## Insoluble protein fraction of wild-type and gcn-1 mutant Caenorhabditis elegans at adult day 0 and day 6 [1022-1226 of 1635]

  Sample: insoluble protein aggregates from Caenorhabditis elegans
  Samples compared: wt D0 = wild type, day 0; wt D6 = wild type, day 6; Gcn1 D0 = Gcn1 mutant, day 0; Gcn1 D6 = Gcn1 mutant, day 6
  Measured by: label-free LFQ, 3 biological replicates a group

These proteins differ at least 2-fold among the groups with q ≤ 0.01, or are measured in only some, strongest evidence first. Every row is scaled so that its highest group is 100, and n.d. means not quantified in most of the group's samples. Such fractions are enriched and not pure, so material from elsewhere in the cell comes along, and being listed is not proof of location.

Gene	Protein name	wt D0	wt D6	Gcn1 D0	Gcn1 D6
CELE_Y49E10.4	protein disulfide-isomerase	93	56	100	33
CELE_F53B3.6	RNA-binding protein 6	91	36	100	75
ubc-18	Ubiquitin-conjugating enzyme E2 ubc-18	54	89	42	100
F10C2.4	DNA polymerase delta catalytic subunit	45	100	47	67
ung-1	Uracil-DNA glycosylase	39	100	35	57
C11D2.4	Queuosine 5'-phosphate N-glycosylase/hydrolase	85	51	100	47
anp-1	Aminopeptidase	55	100	45	67
CELE_ZK1320.9	Acetyl-CoA hydrolase	100	54	69	49
CELE_Y54E2A.4	Activating signal cointegrator 1 complex subunit 3	46	92	64	100
cey-3	CSD domain-containing protein	75	38	100	55
lbp-6	Fatty acid-binding protein homolog 6	100	32	56	40
rcd-1	Regulator of Cold-induced Diapause	n.d.	91	26	100
CELE_Y53G8B.2	Acyltransferase	38	72	66	100
CELE_Y57A10A.27	Armadillo repeat-containing protein 4	100	45	94	49
CELE_T12D8.10	BolA family protein	62	87	38	100
byn-1	Uncharacterized protein byn-1	75	54	100	36
ran-1	GTP-binding nuclear protein ran-1	72	100	46	79
pmp-4	ABC transporter domain-containing protein	100	39	70	44
gldi-2	EGF-like domain-containing protein	42	86	46	100
C10C5.4	Aminoacylase-1	100	36	75	n.d.
mrpl-37	Large ribosomal subunit protein mL37	80	58	100	50
ttr-48	Transthyretin-like family protein	43	100	39	88
unc-87	Protein unc-87	75	46	100	53
gsnl-1	Gelsolin-like protein 1	47	100	60	91
rab-11.1	Ras-related protein rab-11.1	54	90	47	100
mrps-15	Small ribosomal subunit protein uS15m	69	61	100	40
phyh-1	phytanoyl-CoA dioxygenase	31	n.d.	100	n.d.
CELE_M57.2	Geranylgeranyl transferase type-2 subunit alpha	61	100	49	99
ttr-59	Transthyretin-like family protein	40	99	43	100
dip-2	AMP-dependent synthetase/ligase domain-containing protein	43	95	64	100
hat-1	Histone acetyltransferase type B catalytic subunit	62	100	42	75
kynu-1	Kynureninase	50	84	72	100
dbn-1	DreBriN 1/DreBriN-like (Where Drebrin is from Developmentally REgulated BRaIN protein) family homolog	47	100	48	86
cnp-2	Calcineurin-interacting protein 2	45	65	100	49
rplp-0	Large ribosomal subunit protein uL10	76	56	100	49
cey-4	CSD domain-containing protein	45	100	60	89
klc-2	Kinesin light chain	44	80	41	100
CELE_ZK354.2	Protein kinase domain-containing protein	70	26	100	n.d.
div-1	DNA polymerase alpha subunit B	49	100	35	52
F33D4.4	Putative sphingolipid delta(4)-desaturase	88	39	100	57
C17C3.1	Palmitoyl-CoA hydrolase	100	51	81	44
CELE_T20D3.6	HIG1 domain-containing protein	100	n.d.	99	42
let-630	Small ribosomal subunit protein mS39	78	59	100	46
rnr-1	Ribonucleoside-diphosphate reductase large subunit	51	100	48	65
apd-3	AP-3 complex subunit delta	53	41	100	44
aly-3	Chromatin target of PRMT1 protein C-terminal domain-containing protein	87	44	100	46
moc-1	MoaB/Mog domain-containing protein	45	98	43	100
spl-3	sphinganine-1-phosphate aldolase	54	81	48	100
cst-1	Serine/threonine-protein kinase cst-1	54	100	43	67
daf-31	N-alpha-acetyltransferase daf-31	85	48	100	77
CELE_W02H5.8	Triokinase/FMN cyclase	100	34	72	27
Q9NAH1	DNA polymerase	54	100	44	56
hgrs-1	Hepatocyte growth factor-regulated tyrosine kinase substrate	76	89	41	100
umps-1	Uridine 5'-monophosphate synthase	100	48	77	53
rps-20	Small ribosomal subunit protein uS10	70	52	100	50
CELE_Y37E11B.10	BRCT domain-containing protein	40	n.d.	100	n.d.
acl-14	Phospholipid/glycerol acyltransferase domain-containing protein	56	98	43	100
tag-321	Transmembrane protein 65	18	22	19	100
trr-1	Transcription-associated protein 1	50	100	53	72
cdr-2	CaDmium Responsive	100	36	89	64
CELE_Y45F10B.13	Chitin-binding type-2 domain-containing protein	76	40	100	43
ZK673.2	Probable adenylate kinase isoenzyme ZK673.2	96	46	100	44
tag-343	RNA polymerase II-associated factor 1 homolog	36	83	62	100
sdhb-1	Succinate dehydrogenase [ubiquinone] iron-sulfur subunit, mitochondrial	100	48	82	77
akt-2	Serine/threonine-protein kinase akt-2	35	100	42	67
CELE_H35B03.1	START domain-containing protein	40	72	49	100
sek-1	Dual specificity mitogen-activated protein kinase kinase sek-1	41	82	63	100
chaf-2	CAF1B/HIR1 beta-propeller domain-containing protein	53	100	33	72
C01B10.11	DUF7596 domain-containing protein	74	48	87	100
wrt-1	Warthog protein 1	48	40	100	55
txdc-9	Thioredoxin domain-containing protein 9	82	46	100	44
CELE_F55B11.3	DUF19 domain-containing protein	45	100	86	74
elc-1	Elongin-C	69	89	45	100
mcm-3	DNA helicase	65	100	49	62
lec-10	Galectin	41	68	64	100
rfc-1	Replication factor C subunit 1	50	100	46	66
eif-3.K	Eukaryotic translation initiation factor 3 subunit K	100	46	85	53
lam-2	Laminin-like protein lam-2	50	100	59	79
F36D4.5	Desumoylating isopeptidase 1 homolog	57	100	40	76
CELE_Y52B11A.10	MI domain-containing protein	56	n.d.	100	32
CELE_Y41D4B.11	DUF1014-domain-containing protein	34	n.d.	100	n.d.
acds-10	Acyl-CoA dehydrogenase family member 11	78	49	100	67
gana-1	Alpha-galactosidase	28	100	26	60
pcs-1	Glutathione gamma-glutamylcysteinyltransferase	n.d.	n.d.	38	100
disl-2	DIS3-like exonuclease 2	94	56	100	48
rpl-8	Large ribosomal subunit protein uL2	77	48	100	69
mat-1	Cell division cycle protein 27 homolog	41	100	47	60
herd-1	Helicase sen1	90	59	100	36
CELE_Y45G5AL.1	Late endosomal/lysosomal adaptor and MAPK and MTOR activator 1	100	39	47	n.d.
rha-1	ATP-dependent RNA helicase A	39	100	46	77
Y62E10A.11	Putative guanine nucleotide exchange factor MSS4 homolog	43	100	39	n.d.
CELE_T05A12.3	Protein SPT2 homolog	46	100	77	40
F42A8.1	Uncharacterized protein F42A8.1	43	85	65	100
ran-4	Probable nuclear transport factor 2	100	48	59	46
rpoa-49	RNA polymerase I associated factor, A49-like protein	100	34	70	39
CELE_Y53G8AR.8	ATP synthase subunit s-like protein	74	44	100	39
mog-1	Probable pre-mRNA-splicing factor ATP-dependent RNA helicase mog-1	44	100	43	82
snf-11	Transporter	39	100	44	97
dec-7	Defecation cycle abnormal dec-7	40	100	51	62
top-1	DNA topoisomerase 1	48	99	73	100
CELE_T05F1.2	F-box associated domain-containing protein	89	49	100	49
let-767	Very-long-chain 3-oxooacyl-coA reductase let-767	88	50	100	51
dhs-13	DeHydrogenases, Short chain	100	49	96	54
pix-1	SH3 domain-containing protein	47	100	48	86
rpl-31	Large ribosomal subunit protein eL31	78	49	100	49
haf-2	ABC-type antigen peptide transporter	44	94	62	100
cyn-15	peptidylprolyl isomerase	76	94	47	100
E02H1.1	Probable dimethyladenosine transferase	65	n.d.	100	36
unc-15	Paramyosin	49	100	57	76
cey-2	CSD domain-containing protein	73	43	100	49
Y73F4A.1	DOMON domain-containing protein Y73F4A.1	n.d.	n.d.	39	100
swsn-2.2	SWI/SNF chromatin-remodeling accessory subunit 2	50	100	51	81
marb-1	Isochorismatase domain-containing protein 1	100	44	69	51
Q9N4A5	Hexokinase	49	59	48	100
F44B9.8	Probable replication factor C subunit 5	65	100	43	71
pyk-1	Pyruvate kinase	100	48	67	63
CELE_Y17G9B.5	Evolutionarily conserved signaling intermediate in Toll pathway, mitochondrial	86	38	100	n.d.
CELE_F46H5.7	AMPK1_CBM domain-containing protein	74	46	100	46
hsp-3	Heat shock 70 kDa protein C	100	58	79	48
mrps-17	Small ribosomal subunit protein uS17m	73	44	100	38
rps-25	Small ribosomal subunit protein eS25	49	44	100	48
cdc-42	Cell division control protein 42 homolog	47	100	49	100
egl-30	Guanine nucleotide-binding protein subunit alpha	45	64	54	100
CELE_ZK973.1	S1 motif domain-containing protein	53	39	100	60
cpna-5	Copine family protein 5	n.d.	100	39	45
clp-7	Calpain catalytic domain-containing protein	47	65	45	100
dpy-4	Nematode cuticle collagen N-terminal domain-containing protein	38	100	90	60
spds-1	PABS domain-containing protein	100	42	85	79
rps-5	Small ribosomal subunit protein uS7	83	46	100	49
chil-10	GH18 domain-containing protein	57	100	43	80
trap-1	Translocon-associated protein subunit alpha	100	44	83	73
gsp-1	Serine/threonine-protein phosphatase PP1-alpha	60	100	50	94
hda-5	Histone deacetylase domain-containing protein	100	34	44	47
mei-1	Meiotic spindle formation protein mei-1	53	100	46	82
F36G3.2	Uncharacterized protein F36G3.2	100	51	85	48
CELE_F49D11.10	WD_REPEATS_REGION domain-containing protein	94	61	100	47
CELE_F52B5.2	Protein kinase domain-containing protein	71	100	47	92
pps-1	Bifunctional 3'-phosphoadenosine 5'-phosphosulfate synthase pps-1	100	59	73	46
gex-3	Membrane-associated protein gex-3	52	96	50	100
alg-1	Protein argonaute	47	93	59	100
K12H4.7	Putative serine protease K12H4.7	61	49	100	61
uaf-2	Splicing factor U2AF 35 kDa subunit	49	100	72	72
dnj-25	Auxilin	100	41	80	68
ubh-2	Ubiquitin carboxyl-terminal hydrolase	48	76	37	100
CELE_Y23H5B.5	U3 small nucleolar RNA-associated protein 15 homolog	100	61	100	42
CELE_Y45F10D.7	WD_REPEATS_REGION domain-containing protein	100	45	89	46
hum-6	Unconventional myosin heavy chain 6	37	100	68	n.d.
ula-1	NEDD8-activating enzyme E1 regulatory subunit	59	100	48	97
noa-1	G domain-containing protein	77	45	100	41
CELE_Y50D4B.4	PAW domain-containing protein	63	39	70	100
F59B2.3	N-acetylglucosamine-6-phosphate deacetylase	53	71	44	100
rskn-2	Putative ribosomal protein S6 kinase alpha-2	80	47	100	54
tbb-1	Tubulin beta chain	66	100	47	89
C33A12.3	UPF0462 protein C4orf33 homolog	38	100	40	76
ark-1	Ack-related non-receptor tyrosine kinase	35	100	65	82
tyms-1	Thymidylate synthase	72	100	45	82
CELE_T01D3.6	IgGFc-binding protein-like	46	95	100	82
ufc-1	Ubiquitin-fold modifier-conjugating enzyme 1	26	69	74	100
CELE_F36A2.7	Cytochrome c oxidase subunit 4	100	47	82	80
pkn-1	protein kinase C	50	100	58	84
rps-19	Small ribosomal subunit protein eS19	49	53	100	44
CELE_F33H2.6	Regulator of microtubule dynamics protein 1	100	40	78	66
rpoa-1	DNA-directed RNA polymerase	92	63	100	49
asg-2	Probable ATP synthase subunit g 2, mitochondrial	100	46	74	54
hip-1	STI1 domain-containing protein	70	74	46	100
dap-3	Small ribosomal subunit protein mS29	74	52	100	50
rnp-8	RRM domain-containing protein	66	42	100	n.d.
C01G5.5	NADP-dependent oxidoreductase domain-containing protein	53	94	45	100
fdps-1	Farnesyl pyrophosphate synthase	49	100	77	88
ech-2	Enoyl-CoA hydratase domain-containing protein 3, mitochondrial	100	44	68	47
T03F6.3	Glucosamine-6-phosphate deaminase	73	65	46	100
mrpl-35	Large ribosomal subunit protein bL35m	58	38	100	48
fath-1	Fatty acid 2-hydroxylase	40	82	85	100
CELE_Y54H5A.2	Protein HGH1 homolog	100	49	72	48
pbo-1	EF-hand domain-containing protein	44	100	46	78
C53D6.7	Galectin	51	41	100	72
ubc-13	Ubiquitin-conjugating enzyme E2 13	99	49	100	49
mrpl-53	Mitochondrial Ribosomal Protein, Large	89	39	100	42
F12F6.7	Probable DNA polymerase delta small subunit	43	100	n.d.	81
ZK550.6	Probable phytanoyl-CoA dioxygenase	49	81	51	100
tag-296	Glycolipid transfer protein domain-containing protein	64	100	43	80
oig-2	Ig-like domain-containing protein	46	91	44	100
vps-34	Phosphatidylinositol 3-kinase catalytic subunit type 3	47	100	61	71
CELE_F43H9.4	Glycine N-acyltransferase-like protein	91	47	100	50
CELE_Y92H12BR.2	Chromatin target of PRMT1 protein C-terminal domain-containing protein	45	100	69	88
mnp-1	Matrix non-peptidase homolog 1	51	84	46	100
lbp-5	Fatty acid-binding protein homolog 5	100	n.d.	64	45
ral-1	small monomeric GTPase	49	100	60	95
mrpl-22	Large ribosomal subunit protein uL22m	65	54	100	48
pak-2	Serine/threonine-protein kinase pak-2	n.d.	78	36	100
F09B12.3	Putative phospholipase B-like 2	100	46	73	69
upp-1	Uridine and thymidine phosphorylase	100	60	66	47
inx-13	Innexin	69	100	48	97
sams-5	Probable S-adenosylmethionine synthase 5	50	44	100	39
mrps-7	Small ribosomal subunit protein uS7m	76	52	100	47
cyn-11	Peptidyl-prolyl cis-trans isomerase 11	42	100	n.d.	45
mrps-26	Small ribosomal subunit protein mS26	60	54	100	45
CELE_Y57G11C.43	Protein KTI12 homolog	61	100	41	81
lin-13	Zinc finger protein lin-13	33	100	43	68
CELE_F07H5.10	Decapping nuclease	54	37	100	n.d.
cpf-1	Cleavage stimulation factor 50 kDa subunit	64	100	47	95
lec-9	Galectin	78	43	70	100
unc-85	Probable histone chaperone asf-1	100	97	42	n.d.
mct-2	Major facilitator superfamily (MFS) profile domain-containing protein	100	38	62	77
tsg-101	Tumor susceptibility gene 101 protein	50	90	73	100